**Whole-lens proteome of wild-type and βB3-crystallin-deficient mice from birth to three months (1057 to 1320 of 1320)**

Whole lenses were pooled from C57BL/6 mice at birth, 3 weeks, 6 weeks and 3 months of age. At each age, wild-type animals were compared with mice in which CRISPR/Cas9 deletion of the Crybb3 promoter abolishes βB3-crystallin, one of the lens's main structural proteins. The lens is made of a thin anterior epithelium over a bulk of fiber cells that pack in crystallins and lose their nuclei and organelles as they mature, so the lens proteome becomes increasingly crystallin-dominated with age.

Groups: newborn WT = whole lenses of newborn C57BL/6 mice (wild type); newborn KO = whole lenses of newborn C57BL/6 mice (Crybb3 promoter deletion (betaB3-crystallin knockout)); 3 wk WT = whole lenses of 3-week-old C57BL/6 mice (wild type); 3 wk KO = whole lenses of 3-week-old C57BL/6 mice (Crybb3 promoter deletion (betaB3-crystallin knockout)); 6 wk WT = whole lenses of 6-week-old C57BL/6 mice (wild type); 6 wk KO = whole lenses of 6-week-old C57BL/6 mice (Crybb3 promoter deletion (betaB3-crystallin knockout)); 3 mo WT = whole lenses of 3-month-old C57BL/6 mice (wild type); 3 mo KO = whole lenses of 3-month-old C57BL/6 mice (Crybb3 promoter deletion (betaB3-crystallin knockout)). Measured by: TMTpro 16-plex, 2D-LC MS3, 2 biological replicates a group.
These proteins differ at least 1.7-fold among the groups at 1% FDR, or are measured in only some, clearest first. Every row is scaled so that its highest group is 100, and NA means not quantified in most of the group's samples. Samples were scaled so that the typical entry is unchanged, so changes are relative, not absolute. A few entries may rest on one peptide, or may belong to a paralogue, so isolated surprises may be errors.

gene_name,protein,newborn WT,newborn KO,3 wk WT,3 wk KO,6 wk WT,6 wk KO,3 mo WT,3 mo KO
Ube2d2,Ubiquitin-conjugating enzyme E2 D2,56,53,76,79,90,94,96,100
Plod1,"Procollagen-lysine,2-oxoglutarate 5-dioxygenase 1",100,92,68,46,54,57,41,41
Zc3h11a,Zinc finger CCCH domain-containing protein 11A,100,99,35,41,NA,NA,NA,NA
Rnps1,RNA-binding protein with serine-rich domain 1,100,75,38,41,43,52,43,40
Sptbn1,"Spectrin beta chain, non-erythrocytic 1",55,62,84,85,95,91,100,95
Stk3,Serine/threonine-protein kinase 3,51,36,97,82,81,84,95,100
Crygn,Gamma-crystallin N,48,69,77,100,81,86,76,92
Nudt3,Diphosphoinositol polyphosphate phosphohydrolase 1,50,52,92,82,100,79,88,83
Fdft1,Squalene synthase,97,100,77,71,48,52,40,55
Bpnt2,"Golgi-resident adenosine 3',5'-bisphosphate 3'-phosphatase",100,100,65,56,41,62,43,33
Hadha,"Trifunctional enzyme subunit alpha, mitochondrial",96,100,66,57,68,61,65,66
Ganab,Neutral alpha-glucosidase AB,100,90,72,74,63,68,57,61
Stam2,Signal transducing adapter molecule 2,85,100,82,98,68,59,55,49
Tmx3,Protein disulfide-isomerase TMX3,100,90,75,71,56,65,50,55
Calcoco1,Calcium-binding and coiled-coil domain-containing protein 1,48,63,90,96,90,89,87,100
Nudt2,Bis(5'-nucleosyl)-tetraphosphatase [asymmetrical],54,57,87,80,89,100,81,99
Usp47,Ubiquitin carboxyl-terminal hydrolase 47,100,92,69,57,49,55,59,63
Ptbp3,Polypyrimidine tract-binding protein 3,40,44,49,52,84,82,83,100
Prdx4,Peroxiredoxin-4,100,92,78,78,57,61,55,51
Atad3a,ATPase family AAA domain-containing protein 3A,100,85,58,57,59,44,36,39
Abcf3,ATP-binding cassette sub-family F member 3,85,100,61,63,40,38,51,52
Ap3b1,AP-3 complex subunit beta-1,100,99,76,71,53,66,57,61
Smad4,Mothers against decapentaplegic homolog 4,43,40,79,60,100,89,68,50
Plod3,Multifunctional procollagen lysine hydroxylase and glycosyltransferase LH3,100,98,59,49,35,53,39,45
Snap91,Clathrin coat assembly protein AP180,53,58,78,88,100,88,81,93
Rufy3,Protein RUFY3,79,100,75,76,68,61,57,60
Bcas3,BCAS3 microtubule associated cell migration factor,83,93,86,86,100,51,57,43
Cox4i1,"Cytochrome c oxidase subunit 4 isoform 1, mitochondrial",55,61,77,85,88,92,90,100
Clns1a,Methylosome subunit pICln,100,98,89,93,72,83,73,40
Dhrs1,Dehydrogenase/reductase SDR family member 1,100,98,66,68,60,56,53,55
Tpd52,Tumor protein D52,71,73,88,100,71,91,57,55
Hexb,Beta-hexosaminidase subunit beta,87,100,54,63,47,52,51,54
Rpl31,Large ribosomal subunit protein eL31,100,91,81,82,66,71,54,59
Rpl6,Large ribosomal subunit protein eL6,96,100,84,87,70,70,53,60
Traf6,TNF receptor-associated factor 6,43,44,67,61,72,49,100,70
Mtrex,Exosome RNA helicase MTR4,53,41,47,65,76,74,100,91
Birc6,Dual E2 ubiquitin-conjugating enzyme/E3 ubiquitin-protein ligase BIRC6,100,100,63,65,52,51,47,42
Itpa,Inosine triphosphate pyrophosphatase,55,59,80,81,86,88,90,100
Crkl,Crk-like protein,91,100,92,100,83,84,55,49
Galnt1,Polypeptide N-acetylgalactosaminyltransferase 1,42,51,97,92,91,97,100,98
Tpm3,Tropomyosin alpha-3 chain,46,55,65,72,74,81,100,86
Cops7a,COP9 signalosome complex subunit 7a,50,55,61,74,78,82,88,100
Srprb,Signal recognition particle receptor subunit beta,50,59,95,93,98,83,100,99
Gsk3b,Glycogen synthase kinase-3 beta,100,93,73,73,59,67,55,74
Add2,Beta-adducin,54,63,84,89,92,94,100,98
Gmpr2,GMP reductase 2,42,44,54,55,88,60,100,77
Clasp2,CLIP-associating protein 2,100,99,75,71,61,69,36,48
Stub1,E3 ubiquitin-protein ligase CHIP,75,90,85,100,68,78,51,52
Pkm,Pyruvate kinase PKM,58,57,66,67,83,88,90,100
Tardbp,TAR DNA-binding protein 43,100,79,57,54,53,54,53,55
Capn1,Calpain-1 catalytic subunit,46,57,75,83,100,88,86,90
Ndufb11,"NADH dehydrogenase [ubiquinone] 1 beta subcomplex subunit 11, mitochondrial",56,55,71,88,84,100,79,99
Srp14,Signal recognition particle 14 kDa protein,100,97,79,87,64,68,47,51
Dcps,m7GpppX diphosphatase,100,73,66,51,55,50,45,41
Sh3glb2,Endophilin-B2,49,62,69,100,70,67,60,59
Twf1,Twinfilin-1,50,47,71,66,96,78,100,83
Fkbp1a,Peptidyl-prolyl cis-trans isomerase FKBP1A,56,55,72,84,96,92,87,100
Gdi1,Rab GDP dissociation inhibitor alpha,62,56,70,67,80,80,90,100
Lman2,Vesicular integral-membrane protein VIP36,100,84,60,49,49,46,45,48
Gmds,"GDP-mannose 4,6 dehydratase",58,52,57,59,81,90,99,100
Ndufc2,NADH dehydrogenase [ubiquinone] 1 subunit C2,66,77,84,100,70,86,55,68
Ggact,Gamma-glutamylaminecyclotransferase,44,49,78,94,59,82,84,100
Ubl5,Ubiquitin-like protein 5,89,100,100,90,79,73,56,53
Rhoa,Transforming protein RhoA,59,50,65,66,79,79,99,100
Setd7,Histone-lysine N-methyltransferase SETD7,50,68,88,94,96,100,90,94
Pls3,Plastin-3,65,52,75,72,87,93,98,100
Prxl2a,Peroxiredoxin-like 2A,99,100,71,70,57,62,53,47
Uggt1,UDP-glucose:glycoprotein glucosyltransferase 1,100,91,67,70,51,54,59,45
Cdc5l,Cell division cycle 5-like protein,100,83,56,43,53,50,53,43
Vat1l,Synaptic vesicle membrane protein VAT-1 homolog-like,54,42,61,47,68,71,100,91
Kpna4,Importin subunit alpha-3,44,52,72,80,100,87,88,83
Hdac1,Histone deacetylase 1,100,96,49,40,48,45,42,53
Dhx29,ATP-dependent RNA helicase DHX29,98,100,71,75,63,62,55,57
Lss,Lanosterol synthase,56,57,79,75,86,86,100,100
Cmas,N-acylneuraminate cytidylyltransferase,96,100,64,59,63,68,61,50
Ctnnbl1,Beta-catenin-like protein 1,100,81,44,47,51,47,52,64
Bax,Apoptosis regulator BAX,53,56,75,71,78,80,100,98
Nup155,Nuclear pore complex protein Nup155,100,89,60,53,53,51,43,47
Uba5,Ubiquitin-like modifier-activating enzyme 5,58,64,79,95,87,100,80,97
Tst,Thiosulfate sulfurtransferase,56,56,93,72,100,81,96,81
Cstb,Cystatin-B,58,54,65,78,100,92,94,99
Hccs,Holocytochrome c-type synthase,100,83,46,39,57,41,39,40
Eaf1,ELL-associated factor 1,55,64,87,100,71,89,57,46
Cog2,Conserved oligomeric Golgi complex subunit 2,48,43,81,68,91,93,100,90
Oxsr1,Serine/threonine-protein kinase OSR1,53,45,48,74,44,94,98,100
Purb,Transcriptional regulator protein Pur-beta,59,54,81,77,90,100,90,95
Numa1,Nuclear mitotic apparatus protein 1,100,83,54,59,55,54,49,48
Slc3a2,Amino acid transporter heavy chain SLC3A2,100,92,66,59,56,55,60,67
Tjp1,Tight junction protein 1,87,100,87,84,65,66,53,50
Spryd4,SPRY domain-containing protein 4,95,100,66,67,51,47,55,46
Acly,ATP-citrate synthase,100,80,67,63,63,58,57,54
Epb41l4a,Band 4.1-like protein 4A,65,63,45,41,38,46,100,98
Adss2,Adenylosuccinate synthetase isozyme 2,100,75,85,58,56,43,64,47
Atg7,Ubiquitin-like modifier-activating enzyme ATG7,55,55,59,68,73,91,94,100
Ppp6c,Serine/threonine-protein phosphatase 6 catalytic subunit,58,46,60,70,74,74,83,100
Cpt2,"Carnitine O-palmitoyltransferase 2, mitochondrial",93,100,83,90,72,71,57,65
Pmm2,Phosphomannomutase 2,51,49,61,68,86,85,99,100
Rbp3,Retinol-binding protein 3,43,41,74,48,100,75,83,78
Rheb,GTP-binding protein Rheb,58,63,86,89,93,88,99,100
Exoc7,Exocyst complex component 7,87,100,67,91,62,54,51,62
Ubqln1,Ubiquilin-1,94,100,90,91,69,74,51,56
Ipo9,Importin-9,100,87,79,87,70,65,58,56
Spcs2,Signal peptidase complex subunit 2,100,82,55,47,48,46,60,58
Flii,Protein flightless-1 homolog,100,92,61,62,45,51,54,50
Srsf1,Serine/arginine-rich splicing factor 1,100,73,51,47,42,47,41,40
Rae1,mRNA export factor,100,96,69,74,62,63,55,59
Gusb,Beta-glucuronidase,100,93,70,62,50,44,46,63
Bag6,Large proline-rich protein BAG6,100,99,86,89,64,76,58,52
Sntb2,Beta-2-syntrophin,47,50,69,75,93,88,95,100
Rpl34,Large ribosomal subunit protein eL34,100,93,86,88,70,72,60,57
Tpm4,Tropomyosin alpha-4 chain,63,49,54,40,69,55,100,77
Hnrnph2,Heterogeneous nuclear ribonucleoprotein H2,100,99,74,63,54,59,47,52
Gnb2,Guanine nucleotide-binding protein G(I)/G(S)/G(T) subunit beta-2,52,57,71,68,76,78,100,86
Ncdn,Neurochondrin,40,42,67,80,95,89,100,88
Ttll12,Tubulin--tyrosine ligase-like protein 12,55,59,77,91,90,89,98,100
Ltn1,E3 ubiquitin-protein ligase listerin,82,100,79,75,57,48,53,46
Hspa2,Heat shock-related 70 kDa protein 2,52,51,63,82,86,81,96,100
Eftud2,116 kDa U5 small nuclear ribonucleoprotein component,100,83,59,58,63,55,58,61
Bphl,Serine hydrolase BPHL,100,92,75,67,61,60,52,45
Csad,Cysteine sulfinic acid decarboxylase,41,40,55,57,76,80,90,100
Macroh2a2,Core histone macro-H2A.2,100,82,59,50,53,47,50,55
Larp1,La-related protein 1,100,87,75,65,69,62,61,53
Vps26b,Vacuolar protein sorting-associated protein 26B,54,51,59,77,90,97,94,100
Palm,Paralemmin-1,47,48,85,77,100,81,87,73
Ntpcr,Cancer-related nucleoside-triphosphatase homolog,44,46,70,74,82,100,79,83
Carhsp1,Calcium-regulated heat stable protein 1,56,66,89,100,86,99,70,75
Dctn6,Dynactin subunit 6,49,62,69,76,88,81,93,100
Lancl2,LanC-like protein 2,54,46,58,77,76,89,83,100
Smc3,Structural maintenance of chromosomes protein 3,100,76,49,53,48,49,45,48
Smap1,Stromal membrane-associated protein 1,87,100,74,74,62,64,53,52
Plxnb2,Plexin-B2,56,51,87,83,100,90,92,99
Usp10,Ubiquitin carboxyl-terminal hydrolase 10,100,98,71,63,54,58,60,66
Minpp1,Multiple inositol polyphosphate phosphatase 1,100,87,57,46,50,55,65,58
Ndufa4,Cytochrome c oxidase subunit NDUFA4,100,91,60,56,76,68,74,67
Phgdh,D-3-phosphoglycerate dehydrogenase,68,55,76,71,85,96,96,100
Tmem33,Transmembrane protein 33,100,88,66,68,67,46,61,61
Lcmt1,Leucine carboxyl methyltransferase 1,48,58,80,89,92,95,100,100
Erlin2,Erlin-2,100,96,85,74,66,64,57,58
U2af2,Splicing factor U2AF 65 kDa subunit,100,80,57,51,51,44,60,58
Lrpprc,"Leucine-rich PPR motif-containing protein, mitochondrial",100,85,59,49,58,54,57,61
Dpysl2,Dihydropyrimidinase-related protein 2,66,54,72,72,86,89,100,100
Tfg,TFG protein,87,100,75,83,59,65,49,55
Actr1b,Beta-centractin,55,54,70,72,82,82,97,100
Srp9,Signal recognition particle 9 kDa protein,100,91,67,73,60,60,55,56
Naxe,NAD(P)H-hydrate epimerase,61,57,64,68,68,83,81,100
Nampt,Nicotinamide phosphoribosyltransferase,53,44,55,63,96,89,100,79
Dst,Dystonin,87,100,82,82,62,63,53,57
Rps27a,Ubiquitin-ribosomal protein eS31 fusion protein,60,57,80,76,87,83,94,100
Gfpt1,Glutamine--fructose-6-phosphate aminotransferase [isomerizing] 1,63,55,72,67,81,68,100,91
Memo1,Protein MEMO1,56,72,86,100,87,95,93,100
Rps14,Small ribosomal subunit protein uS11,100,93,70,78,67,68,54,69
Pik3c3,Phosphatidylinositol 3-kinase catalytic subunit type 3,50,48,78,76,100,90,78,80
Snu13,NHP2-like protein 1,100,84,52,48,49,55,61,60
Mpi,Mannose-6-phosphate isomerase,57,54,70,84,84,87,89,100
Mccc2,"Methylcrotonoyl-CoA carboxylase beta chain, mitochondrial",50,44,100,80,96,71,87,82
Tagln2,Transgelin-2,59,42,66,62,96,90,100,92
Cadm1,Cell adhesion molecule 1,97,100,86,83,71,62,63,48
Ubl4a,Ubiquitin-like protein 4A,94,88,100,99,76,76,80,51
Cox5a,"Cytochrome c oxidase subunit 5A, mitochondrial",100,76,80,60,73,55,78,51
Snap47,Synaptosomal-associated protein 47,85,100,63,58,53,61,81,65
Uros,Uroporphyrinogen-III synthase,81,100,67,88,56,68,43,44
Gstp1,Glutathione S-transferase P 1,53,73,87,82,85,89,100,88
Slc25a20,Mitochondrial carnitine/acylcarnitine carrier protein,100,94,58,58,62,46,58,50
Srp19,Signal recognition particle 19 kDa protein,43,54,64,97,97,100,100,84
Arf5,ADP-ribosylation factor 5,57,62,72,85,82,86,92,100
Cpt1a,"Carnitine O-palmitoyltransferase 1, liver isoform",82,64,100,72,79,55,88,67
Folr1,Folate receptor alpha,53,49,97,99,86,100,66,73
Ccar1,Cell division cycle and apoptosis regulator protein 1,84,100,79,67,60,52,55,56
Acyp1,Acylphosphatase-1,53,45,65,57,95,88,100,99
Pdcd4,Programmed cell death protein 4,100,83,52,44,63,77,58,79
Edc3,Enhancer of mRNA-decapping protein 3,100,88,50,51,48,49,66,55
Acp1,Low molecular weight phosphotyrosine protein phosphatase,56,58,70,78,100,98,85,95
Cnot1,CCR4-NOT transcription complex subunit 1,100,76,52,56,48,66,50,50
Api5,Apoptosis inhibitor 5,100,76,54,53,46,52,56,51
Abcf1,ATP-binding cassette sub-family F member 1,84,100,75,77,63,62,48,47
Eif3g,Eukaryotic translation initiation factor 3 subunit G,87,100,89,88,68,76,61,58
Bcl7a,B-cell CLL/lymphoma 7 protein family member A,100,78,61,57,44,47,48,52
Commd6,COMM domain-containing protein 6,100,93,92,99,56,81,51,65
Rcan2,Calcipressin-2,48,46,75,88,87,100,82,80
Dad1,Dolichyl-diphosphooligosaccharide--protein glycosyltransferase subunit DAD1,100,93,62,74,57,48,63,52
Suclg2,"Succinate--CoA ligase [GDP-forming] subunit beta, mitochondrial",100,82,65,58,51,52,55,51
Ube3a,Ubiquitin-protein ligase E3A,100,93,76,65,63,69,58,56
Mpdu1,Mannose-P-dolichol utilization defect 1 protein,100,100,71,57,58,56,60,55
Epdr1,Mammalian ependymin-related protein 1,99,100,60,65,54,60,62,69
Otud7b,OTU domain-containing protein 7B,98,100,74,73,70,61,53,61
Riok3,Serine/threonine-protein kinase RIO3,100,90,73,59,53,64,60,48
Rab6b,Ras-related protein Rab-6B,50,45,63,79,61,81,66,100
Abhd4,(Lyso)-N-acylphosphatidylethanolamine lipase,69,86,63,100,54,73,57,88
Ndufb6,NADH dehydrogenase [ubiquinone] 1 beta subcomplex subunit 6,61,55,76,100,92,97,93,96
Tmod1,Tropomodulin-1,57,63,94,92,100,94,95,86
Eps15l1,Epidermal growth factor receptor substrate 15-like 1,100,96,93,80,68,70,59,49
Naa12,N-terminal amino-acid N(alpha)-acetyltransferase NatA,53,53,67,75,85,91,92,100
Septin8,Septin-8,100,65,59,50,67,66,54,63
Selenot,Thioredoxin reductase-like selenoprotein T,100,93,67,62,54,50,75,54
Rps28,Small ribosomal subunit protein eS28,90,100,69,83,68,62,51,53
Xpot,Exportin-T,100,91,71,64,56,55,69,72
Actn2,Alpha-actinin-2,48,72,82,98,85,93,81,100
Btf3l4,Transcription factor BTF3 homolog 4,74,75,100,93,89,78,65,56
Tbc1d7,TBC1 domain family member 7,49,59,69,97,92,100,89,87
Chmp1a,Charged multivesicular body protein 1a,95,100,77,85,69,71,53,56
Sil1,Nucleotide exchange factor SIL1,100,97,60,58,56,48,63,51
Ufsp2,Ufm1-specific protease 2,83,100,77,70,62,65,57,57
Plec,Plectin,57,72,79,87,89,92,100,98
Prkcb,Protein kinase C beta type,49,54,67,81,99,89,89,100
Mat2a,S-adenosylmethionine synthase isoform type-2,100,79,54,51,54,61,61,61
Rnpep,Aminopeptidase B,60,56,74,81,96,88,100,87
Stam,Signal transducing adapter molecule 1,100,95,85,87,90,80,61,52
Pin1,Peptidyl-prolyl cis-trans isomerase NIMA-interacting 1,96,93,93,100,74,91,56,58
Tpm1,Tropomyosin alpha-1 chain,55,59,81,82,93,90,97,100
Amph,Amphiphysin,56,65,92,100,91,98,74,78
Sdhd,"Succinate dehydrogenase [ubiquinone] cytochrome b small subunit, mitochondrial",51,69,83,83,73,95,93,100
Ran,GTP-binding nuclear protein Ran,66,53,61,66,69,75,89,100
Golga4,Golgin subfamily A member 4,91,100,81,75,63,64,50,60
Tsg101,Tumor susceptibility gene 101 protein,56,65,73,85,97,100,98,86
Vat1,Synaptic vesicle membrane protein VAT-1 homolog,57,70,79,82,91,88,100,96
Fkbp9,Peptidyl-prolyl cis-trans isomerase FKBP9,100,98,78,65,68,59,63,54
Usp14,Ubiquitin carboxyl-terminal hydrolase 14,69,57,90,65,100,81,100,76
Fadd,FAS-associated death domain protein,51,51,73,71,58,75,76,100
Zyx,Zyxin,63,54,66,65,93,78,100,97
Armc6,Armadillo repeat-containing protein 6,53,61,76,80,90,91,100,100
Cpped1,Serine/threonine-protein phosphatase CPPED1,56,56,73,75,85,83,93,100
Tom1,Target of Myb1 membrane trafficking protein,91,86,77,100,84,75,60,54
Adprs,ADP-ribosylhydrolase ARH3,53,57,65,67,92,87,100,97
Elp3,Elongator complex protein 3,100,95,62,62,60,61,51,50
Gpaa1,GPI-anchor transamidase component GPAA1,100,92,80,72,55,70,62,58
Ube2z,Ubiquitin-conjugating enzyme E2 Z,52,69,83,90,100,96,79,92
Psen1,Presenilin-1,54,54,64,52,93,76,100,85
Lrrc20,Leucine-rich repeat-containing protein 20,53,62,88,100,100,81,91,89
Gorasp2,Golgi reassembly-stacking protein 2,56,61,76,75,78,85,81,100
Mapk10,Mitogen-activated protein kinase 10,60,54,67,74,68,82,85,100
Vapa,Vesicle-associated membrane protein-associated protein A,94,100,77,71,69,56,59,57
Dctn5,Dynactin subunit 5,54,67,71,82,89,87,90,100
Tomm34,Mitochondrial import receptor subunit TOM34,90,95,100,89,72,71,55,52
Tmem126a,Transmembrane protein 126A,50,65,78,93,77,100,79,89
Hdgf,Hepatoma-derived growth factor,100,96,84,87,75,82,54,58
Hgh1,Protein HGH1 homolog,54,53,79,76,95,68,99,100
Hnrnph3,Heterogeneous nuclear ribonucleoprotein H3,66,51,73,92,84,100,81,80
Nudt22,Uridine diphosphate glucose pyrophosphatase NUDT22,83,100,81,84,60,61,52,64
Thumpd3,tRNA (guanine(6)-N(2))-methyltransferase THUMP3,84,100,74,74,61,59,58,55
Optn,Optineurin,84,100,81,81,52,57,56,60
Luc7l2,Putative RNA-binding protein Luc7-like 2,100,90,94,67,89,57,96,65
Gatd3,"Glutamine amidotransferase-like class 1 domain-containing protein 3, mitochondrial",96,100,75,69,62,61,57,59
Snrpb,Small nuclear ribonucleoprotein-associated protein B,100,85,59,56,55,59,55,61
Ccs,Copper chaperone for superoxide dismutase,55,69,79,89,77,89,67,100
Nup98,Nuclear pore complex protein Nup98-Nup96,100,83,68,66,84,52,98,91
Fbxo22,F-box only protein 22,60,59,72,55,96,69,100,97
Ufm1,Ubiquitin-fold modifier 1,54,63,87,99,95,100,78,83
Nrdc,Nardilysin,100,98,78,73,67,55,67,53
Mapda,N6-Methyl-AMP deaminase,57,55,66,72,100,80,95,82
Trmt112,Multifunctional methyltransferase subunit TRM112-like protein,100,96,80,81,57,60,55,64
Plaat3,Phospholipase A and acyltransferase 3,79,100,90,99,60,73,53,52
Ap3m1,AP-3 complex subunit mu-1,89,88,65,100,60,59,54,58
Actr1a,Alpha-centractin,55,68,80,86,90,95,93,100
Tmed9,Transmembrane emp24 domain-containing protein 9,100,98,83,70,69,70,67,56
Eepd1,Endonuclease/exonuclease/phosphatase family domain-containing protein 1,80,100,70,65,59,58,55,54
Trap1,"Heat shock protein 75 kDa, mitochondrial",100,85,69,58,55,59,58,67
Usp15,Ubiquitin carboxyl-terminal hydrolase 15,55,60,73,79,88,84,91,100
Nup205,Nucleoporin 205,100,86,69,67,54,67,61,65
Nhlrc2,NHL repeat-containing protein 2,63,56,66,67,82,76,100,97
Rilpl1,RILP-like protein 1,82,100,98,99,83,87,59,55
Pitpnb,Phosphatidylinositol transfer protein beta isoform,56,62,87,78,88,80,100,83
Clu,Clusterin,56,85,96,100,91,89,85,78
Pdxdc1,Pyridoxal-dependent decarboxylase domain-containing protein 1,100,99,82,82,66,78,57,62
Palld,Palladin,57,67,67,88,70,100,67,81